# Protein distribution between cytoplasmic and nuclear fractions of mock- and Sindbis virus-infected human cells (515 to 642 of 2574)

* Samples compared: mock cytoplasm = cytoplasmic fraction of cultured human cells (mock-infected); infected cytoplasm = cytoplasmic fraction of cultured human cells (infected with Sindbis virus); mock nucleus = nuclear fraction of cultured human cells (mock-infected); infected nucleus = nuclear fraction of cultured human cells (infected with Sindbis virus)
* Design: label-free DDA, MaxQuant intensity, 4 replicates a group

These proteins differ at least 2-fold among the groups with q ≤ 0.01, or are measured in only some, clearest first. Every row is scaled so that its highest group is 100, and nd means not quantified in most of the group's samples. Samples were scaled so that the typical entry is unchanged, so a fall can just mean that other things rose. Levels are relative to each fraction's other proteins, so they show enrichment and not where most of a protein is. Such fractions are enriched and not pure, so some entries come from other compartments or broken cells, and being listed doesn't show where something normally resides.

* SNRPF – Small nuclear ribonucleoprotein F	mock cytoplasm = 8, infected cytoplasm = 9, mock nucleus = 100, infected nucleus = 57
* USO1 – General vesicular transport factor p115	mock cytoplasm = 86, infected cytoplasm = 100, mock nucleus = 4, infected nucleus = 3
* RRP12 – RRP12-like protein	mock cytoplasm = 7, infected cytoplasm = 8, mock nucleus = 92, infected nucleus = 100
* SPIN1 – Spindlin-1	mock cytoplasm = 2, infected cytoplasm = 4, mock nucleus = 100, infected nucleus = 67
* ADSL – Adenylosuccinate lyase	mock cytoplasm = 89, infected cytoplasm = 100, mock nucleus = 8, infected nucleus = 5
* NCBP1 – Nuclear cap-binding protein subunit 1	mock cytoplasm = 5, infected cytoplasm = 10, mock nucleus = 100, infected nucleus = 83
* SEH1L – Nucleoporin SEH1	mock cytoplasm = 6, infected cytoplasm = 5, mock nucleus = 81, infected nucleus = 100
* EXOSC3 – Exosome complex component RRP40	mock cytoplasm = 6, infected cytoplasm = 12, mock nucleus = 100, infected nucleus = 79
* KIF20A – Kinesin-like protein KIF20A	mock cytoplasm = 1, infected cytoplasm = nd, mock nucleus = 100, infected nucleus = 7
* GATAD2A – Transcriptional repressor p66-alpha	mock cytoplasm = 13, infected cytoplasm = 6, mock nucleus = 90, infected nucleus = 100
* TERF2 – Telomeric repeat-binding factor 2	mock cytoplasm = 2, infected cytoplasm = 5, mock nucleus = 100, infected nucleus = 55
* LSM6 – U6 snRNA-associated Sm-like protein LSm6	mock cytoplasm = 4, infected cytoplasm = 19, mock nucleus = 100, infected nucleus = 77
* FMR1 – Fragile X messenger ribonucleoprotein 1	mock cytoplasm = 6, infected cytoplasm = 5, mock nucleus = 37, infected nucleus = 100
* FERMT2 – Fermitin family homolog 2	mock cytoplasm = 78, infected cytoplasm = 100, mock nucleus = 8, infected nucleus = 3
* PSMC5 – 26S proteasome regulatory subunit 8	mock cytoplasm = 100, infected cytoplasm = 92, mock nucleus = 5, infected nucleus = 5
* COQ6 – Ubiquinone biosynthesis monooxygenase COQ6, mitochondrial	mock cytoplasm = <1, infected cytoplasm = 2, mock nucleus = 100, infected nucleus = 94
* FUBP3 – Far upstream element-binding protein 3	mock cytoplasm = 8, infected cytoplasm = 12, mock nucleus = 100, infected nucleus = 72
* COPG1 – Coatomer subunit gamma-1	mock cytoplasm = 76, infected cytoplasm = 100, mock nucleus = 6, infected nucleus = 5
* LIN28B – Protein lin-28 homolog B	mock cytoplasm = 4, infected cytoplasm = 14, mock nucleus = 91, infected nucleus = 100
* PPP1CC – Serine/threonine-protein phosphatase PP1-gamma catalytic subunit	mock cytoplasm = 5, infected cytoplasm = 7, mock nucleus = 100, infected nucleus = 90
* MPRIP – Myosin phosphatase Rho-interacting protein	mock cytoplasm = 6, infected cytoplasm = 3, mock nucleus = 67, infected nucleus = 100
* SLX9 – Ribosome biogenesis protein SLX9 homolog	mock cytoplasm = 3, infected cytoplasm = nd, mock nucleus = 100, infected nucleus = 34
* SCAF4 – SR-related and CTD-associated factor 4	mock cytoplasm = 6, infected cytoplasm = 12, mock nucleus = 100, infected nucleus = 60
* CCNK – Cyclin-K	mock cytoplasm = 3, infected cytoplasm = 3, mock nucleus = 78, infected nucleus = 100
* ZCCHC8 – Zinc finger CCHC domain-containing protein 8	mock cytoplasm = 2, infected cytoplasm = 8, mock nucleus = 100, infected nucleus = 38
* CDH2 – Cadherin-2	mock cytoplasm = 11, infected cytoplasm = 3, mock nucleus = 100, infected nucleus = 89
* PAXBP1 – PAX3- and PAX7-binding protein 1	mock cytoplasm = 2, infected cytoplasm = 2, mock nucleus = 86, infected nucleus = 100
* DMAP1 – DNA methyltransferase 1-associated protein 1	mock cytoplasm = 3, infected cytoplasm = <1, mock nucleus = 80, infected nucleus = 100
* PSPC1 – Paraspeckle component 1	mock cytoplasm = 10, infected cytoplasm = 12, mock nucleus = 100, infected nucleus = 67
* CRNKL1 – Crooked neck-like protein 1	mock cytoplasm = 6, infected cytoplasm = 6, mock nucleus = 100, infected nucleus = 27
* ELP1 – Elongator complex protein 1	mock cytoplasm = 87, infected cytoplasm = 100, mock nucleus = 2, infected nucleus = 3
* SNAP23 – Synaptosomal-associated protein 23	mock cytoplasm = 4, infected cytoplasm = 6, mock nucleus = 91, infected nucleus = 100
* UNC45A – Protein unc-45 homolog A	mock cytoplasm = 95, infected cytoplasm = 100, mock nucleus = 28, infected nucleus = 4
* G6PD – Glucose-6-phosphate 1-dehydrogenase	mock cytoplasm = 74, infected cytoplasm = 100, mock nucleus = 3, infected nucleus = 4
* DYNC1H1 – Cytoplasmic dynein 1 heavy chain 1	mock cytoplasm = 79, infected cytoplasm = 100, mock nucleus = 8, infected nucleus = 6
* UBE2O – (E3-independent) E2 ubiquitin-conjugating enzyme	mock cytoplasm = 82, infected cytoplasm = 100, mock nucleus = 1, infected nucleus = 4
* HMG20A – High mobility group protein 20A	mock cytoplasm = 4, infected cytoplasm = 3, mock nucleus = 85, infected nucleus = 100
* YES1 – Tyrosine-protein kinase Yes	mock cytoplasm = 4, infected cytoplasm = 5, mock nucleus = 94, infected nucleus = 100
* XRN2 – 5'-3' exoribonuclease 2	mock cytoplasm = 7, infected cytoplasm = 8, mock nucleus = 87, infected nucleus = 100
* ACTL6A – Actin-like protein 6A	mock cytoplasm = 10, infected cytoplasm = 9, mock nucleus = 100, infected nucleus = 89
* TAOK1 – Serine/threonine-protein kinase TAO1	mock cytoplasm = 5, infected cytoplasm = 4, mock nucleus = 59, infected nucleus = 100
* CTNNA1 – Catenin alpha-1	mock cytoplasm = 20, infected cytoplasm = 7, mock nucleus = 100, infected nucleus = 72
* SYMPK – Symplekin	mock cytoplasm = 7, infected cytoplasm = 6, mock nucleus = 100, infected nucleus = 71
* RING1 – E3 ubiquitin-protein ligase RING1	mock cytoplasm = 5, infected cytoplasm = 8, mock nucleus = 100, infected nucleus = 68
* TUBA1C – Tubulin alpha-1C chain	mock cytoplasm = 77, infected cytoplasm = 100, mock nucleus = 5, infected nucleus = 2
* SOD2 – Superoxide dismutase [Mn], mitochondrial	mock cytoplasm = 77, infected cytoplasm = 100, mock nucleus = 1, infected nucleus = nd
* COPA – Coatomer subunit alpha	mock cytoplasm = 86, infected cytoplasm = 100, mock nucleus = 8, infected nucleus = 4
* NAA25 – N-alpha-acetyltransferase 25, NatB auxiliary subunit	mock cytoplasm = 72, infected cytoplasm = 100, mock nucleus = 5, infected nucleus = 3
* ISOC1 – Isochorismatase domain-containing protein 1	mock cytoplasm = 94, infected cytoplasm = 100, mock nucleus = 7, infected nucleus = 2
* POLR2B – DNA-directed RNA polymerase II subunit RPB2	mock cytoplasm = 11, infected cytoplasm = 5, mock nucleus = 100, infected nucleus = 8
* SF3A3 – Splicing factor 3A subunit 3	mock cytoplasm = 11, infected cytoplasm = 14, mock nucleus = 100, infected nucleus = 97
* HINT1 – Adenosine 5'-monophosphoramidase HINT1	mock cytoplasm = 100, infected cytoplasm = 97, mock nucleus = 4, infected nucleus = 4
* NIPBL – Nipped-B-like protein	mock cytoplasm = 2, infected cytoplasm = 3, mock nucleus = 100, infected nucleus = 94
* KIF23 – Kinesin-like protein KIF23	mock cytoplasm = 7, infected cytoplasm = 5, mock nucleus = 100, infected nucleus = 45
* MTA1 – Metastasis-associated protein MTA1	mock cytoplasm = 11, infected cytoplasm = 8, mock nucleus = 100, infected nucleus = 97
* RBM3 – RNA-binding protein 3	mock cytoplasm = 6, infected cytoplasm = 7, mock nucleus = 100, infected nucleus = 53
* HMGA1 – High mobility group protein HMG-I/HMG-Y	mock cytoplasm = 8, infected cytoplasm = 10, mock nucleus = 100, infected nucleus = 85
* EIF4A3 – Eukaryotic initiation factor 4A-III	mock cytoplasm = 9, infected cytoplasm = 12, mock nucleus = 100, infected nucleus = 79
* PDCD4 – Programmed cell death protein 4	mock cytoplasm = 100, infected cytoplasm = 1, mock nucleus = 71, infected nucleus = nd
* SPAG9 – C-Jun-amino-terminal kinase-interacting protein 4	mock cytoplasm = 97, infected cytoplasm = 100, mock nucleus = 8, infected nucleus = 5
* THOC3 – THO complex subunit 3	mock cytoplasm = 5, infected cytoplasm = 4, mock nucleus = 81, infected nucleus = 100
* PAPOLA – Poly(A) polymerase alpha	mock cytoplasm = 60, infected cytoplasm = 100, mock nucleus = 11, infected nucleus = 2
* NUDT21 – Cleavage and polyadenylation specificity factor subunit 5	mock cytoplasm = 12, infected cytoplasm = 14, mock nucleus = 100, infected nucleus = 92
* STIP1 – Stress-induced-phosphoprotein 1	mock cytoplasm = 86, infected cytoplasm = 100, mock nucleus = 13, infected nucleus = 6
* DCAF7 – DDB1- and CUL4-associated factor 7	mock cytoplasm = 44, infected cytoplasm = 6, mock nucleus = 100, infected nucleus = 14
* CD2BP2 – CD2 antigen cytoplasmic tail-binding protein 2	mock cytoplasm = 8, infected cytoplasm = 9, mock nucleus = 73, infected nucleus = 100
* NEFL – Neurofilament light polypeptide	mock cytoplasm = nd, infected cytoplasm = 4, mock nucleus = 100, infected nucleus = 89
* ACAT2 – Acetyl-CoA acetyltransferase, cytosolic	mock cytoplasm = 89, infected cytoplasm = 100, mock nucleus = 4, infected nucleus = 3
* ESD – S-formylglutathione hydrolase	mock cytoplasm = 86, infected cytoplasm = 100, mock nucleus = 3, infected nucleus = 4
* BYSL – Bystin	mock cytoplasm = 20, infected cytoplasm = 9, mock nucleus = 100, infected nucleus = 50
* EIF2AK2 – Interferon-induced, double-stranded RNA-activated protein kinase	mock cytoplasm = 9, infected cytoplasm = 7, mock nucleus = 48, infected nucleus = 100
* CARHSP1 – Calcium-regulated heat-stable protein 1	mock cytoplasm = 81, infected cytoplasm = 100, mock nucleus = 6, infected nucleus = 6
* NUP58 – Nucleoporin p58/p45	mock cytoplasm = 7, infected cytoplasm = 2, mock nucleus = 48, infected nucleus = 100
* BAG6 – Large proline-rich protein BAG6	mock cytoplasm = 100, infected cytoplasm = 89, mock nucleus = 13, infected nucleus = 2
* GARS1 – Glycine--tRNA ligase	mock cytoplasm = 81, infected cytoplasm = 100, mock nucleus = 4, infected nucleus = 5
* TM9SF3 – Transmembrane 9 superfamily member 3	mock cytoplasm = 97, infected cytoplasm = 100, mock nucleus = 4, infected nucleus = nd
* COLGALT1 – Procollagen galactosyltransferase 1	mock cytoplasm = 100, infected cytoplasm = 86, mock nucleus = 6, infected nucleus = 2
* GCN1 – Stalled ribosome sensor GCN1	mock cytoplasm = 77, infected cytoplasm = 100, mock nucleus = 7, infected nucleus = 10
* SENP1 – Sentrin-specific protease 1	mock cytoplasm = 2, infected cytoplasm = nd, mock nucleus = 100, infected nucleus = 86
* RCOR1 – REST corepressor 1	mock cytoplasm = 8, infected cytoplasm = 7, mock nucleus = 100, infected nucleus = 79
* DDX3X/DDX3Y – ATP-dependent RNA helicase DDX3X	mock cytoplasm = 12, infected cytoplasm = 19, mock nucleus = 87, infected nucleus = 100
* CCDC43 – Coiled-coil domain-containing protein 43	mock cytoplasm = 95, infected cytoplasm = 100, mock nucleus = 6, infected nucleus = 7
* SCP2 – Sterol carrier protein 2	mock cytoplasm = 100, infected cytoplasm = 75, mock nucleus = 7, infected nucleus = 2
* GANAB – Neutral alpha-glucosidase AB	mock cytoplasm = 93, infected cytoplasm = 100, mock nucleus = 7, infected nucleus = 5
* DSC2 – Desmocollin-2	mock cytoplasm = 5, infected cytoplasm = 4, mock nucleus = 100, infected nucleus = 46
* PGAM5 – Serine/threonine-protein phosphatase PGAM5, mitochondrial	mock cytoplasm = 11, infected cytoplasm = 10, mock nucleus = 80, infected nucleus = 100
* TMA16 – Translation machinery-associated protein 16	mock cytoplasm = 8, infected cytoplasm = 9, mock nucleus = 95, infected nucleus = 100
* PPP1R8 – Nuclear inhibitor of protein phosphatase 1	mock cytoplasm = 8, infected cytoplasm = 14, mock nucleus = 100, infected nucleus = 31
* ACLY – ATP-citrate synthase	mock cytoplasm = 96, infected cytoplasm = 100, mock nucleus = 8, infected nucleus = 8
* EXOSC6 – Exosome complex component MTR3	mock cytoplasm = 8, infected cytoplasm = 9, mock nucleus = 100, infected nucleus = 65
* CALU – Calumenin	mock cytoplasm = 89, infected cytoplasm = 100, mock nucleus = 9, infected nucleus = 5
* STX7 – Syntaxin-7	mock cytoplasm = 93, infected cytoplasm = 100, mock nucleus = 4, infected nucleus = nd
* RIOX2 – Ribosomal oxygenase 2	mock cytoplasm = 2, infected cytoplasm = 8, mock nucleus = 100, infected nucleus = 82
* NOMO2/NOMO1/NOMO3 – BOS complex subunit NOMO2	mock cytoplasm = 100, infected cytoplasm = 98, mock nucleus = 56, infected nucleus = 4
* GART – Trifunctional purine biosynthetic protein adenosine-3	mock cytoplasm = 91, infected cytoplasm = 100, mock nucleus = 7, infected nucleus = 9
* PFKL – ATP-dependent 6-phosphofructokinase, liver type	mock cytoplasm = 89, infected cytoplasm = 100, mock nucleus = 5, infected nucleus = 6
* HMGN5 – High mobility group nucleosome-binding domain-containing protein 5	mock cytoplasm = 6, infected cytoplasm = 6, mock nucleus = 76, infected nucleus = 100
* MAGED2 – Melanoma-associated antigen D2	mock cytoplasm = 100, infected cytoplasm = 66, mock nucleus = 3, infected nucleus = nd
* GAPVD1 – GTPase-activating protein and VPS9 domain-containing protein 1	mock cytoplasm = 89, infected cytoplasm = 100, mock nucleus = 2, infected nucleus = 10
* TALDO1 – Transaldolase	mock cytoplasm = 96, infected cytoplasm = 100, mock nucleus = 6, infected nucleus = 4
* CCNT1 – Cyclin-T1	mock cytoplasm = 12, infected cytoplasm = 5, mock nucleus = 68, infected nucleus = 100
* PGM2 – Phosphopentomutase	mock cytoplasm = 73, infected cytoplasm = 100, mock nucleus = 4, infected nucleus = nd
* CSTF3 – Cleavage stimulation factor subunit 3	mock cytoplasm = 7, infected cytoplasm = 15, mock nucleus = 100, infected nucleus = 43
* CUL1 – Cullin-1	mock cytoplasm = 86, infected cytoplasm = 100, mock nucleus = 20, infected nucleus = 5
* SMARCD2 – SWI/SNF-related matrix-associated actin-dependent regulator of chromatin subfamily D member 2	mock cytoplasm = 5, infected cytoplasm = 3, mock nucleus = 100, infected nucleus = 96
* NUP210 – Nuclear pore membrane glycoprotein 210	mock cytoplasm = 11, infected cytoplasm = 13, mock nucleus = 100, infected nucleus = 68
* MAK16 – Protein MAK16 homolog	mock cytoplasm = 2, infected cytoplasm = nd, mock nucleus = 78, infected nucleus = 100
* HLA-C – HLA class I histocompatibility antigen, C alpha chain	mock cytoplasm = 100, infected cytoplasm = 2, mock nucleus = nd, infected nucleus = nd
* HEXA – Beta-hexosaminidase subunit alpha	mock cytoplasm = 100, infected cytoplasm = 84, mock nucleus = 4, infected nucleus = 3
* SMPD4 – Sphingomyelin phosphodiesterase 4	mock cytoplasm = 1, infected cytoplasm = 4, mock nucleus = 71, infected nucleus = 100
* CMPK1 – UMP-CMP kinase	mock cytoplasm = 78, infected cytoplasm = 100, mock nucleus = 5, infected nucleus = 10
* RBM22 – Pre-mRNA-splicing factor RBM22	mock cytoplasm = 5, infected cytoplasm = 13, mock nucleus = 100, infected nucleus = 31
* NUP188 – Nucleoporin NUP188	mock cytoplasm = 4, infected cytoplasm = nd, mock nucleus = 68, infected nucleus = 100
* EXOSC4 – Exosome complex component RRP41	mock cytoplasm = 3, infected cytoplasm = 5, mock nucleus = 100, infected nucleus = 55
* APEH – Acylamino-acid-releasing enzyme	mock cytoplasm = 93, infected cytoplasm = 100, mock nucleus = 9, infected nucleus = 4
* DDT/DDTL – D-dopachrome decarboxylase	mock cytoplasm = 82, infected cytoplasm = 100, mock nucleus = 7, infected nucleus = 8
* TRUB1 – Pseudouridylate synthase TRUB1	mock cytoplasm = 100, infected cytoplasm = 45, mock nucleus = 4, infected nucleus = nd
* NT5DC1 – 5'-nucleotidase domain-containing protein 1	mock cytoplasm = 90, infected cytoplasm = 100, mock nucleus = 8, infected nucleus = 4
* ADH5 – Alcohol dehydrogenase class-3	mock cytoplasm = 76, infected cytoplasm = 100, mock nucleus = 6, infected nucleus = 7
* RPS6KA3 – Ribosomal protein S6 kinase alpha-3	mock cytoplasm = 93, infected cytoplasm = 100, mock nucleus = 6, infected nucleus = 4
* LAMC1 – Laminin subunit gamma-1	mock cytoplasm = 100, infected cytoplasm = 4, mock nucleus = 56, infected nucleus = nd
* RSRC1 – Serine/Arginine-related protein 53	mock cytoplasm = 5, infected cytoplasm = 4, mock nucleus = 99, infected nucleus = 100
* DAZAP1 – DAZ-associated protein 1	mock cytoplasm = 6, infected cytoplasm = 13, mock nucleus = 100, infected nucleus = 56
* SF3B3 – Splicing factor 3B subunit 3	mock cytoplasm = 10, infected cytoplasm = 12, mock nucleus = 100, infected nucleus = 90
* PON2 – Serum paraoxonase/arylesterase 2	mock cytoplasm = 6, infected cytoplasm = 10, mock nucleus = 100, infected nucleus = 67
* NUDT16L1 – Tudor-interacting repair regulator protein	mock cytoplasm = 5, infected cytoplasm = 4, mock nucleus = 100, infected nucleus = 64
* NASP – Nuclear autoantigenic sperm protein	mock cytoplasm = 87, infected cytoplasm = 100, mock nucleus = 6, infected nucleus = 4
* CIRBP – Cold-inducible RNA-binding protein	mock cytoplasm = 6, infected cytoplasm = 10, mock nucleus = 100, infected nucleus = 87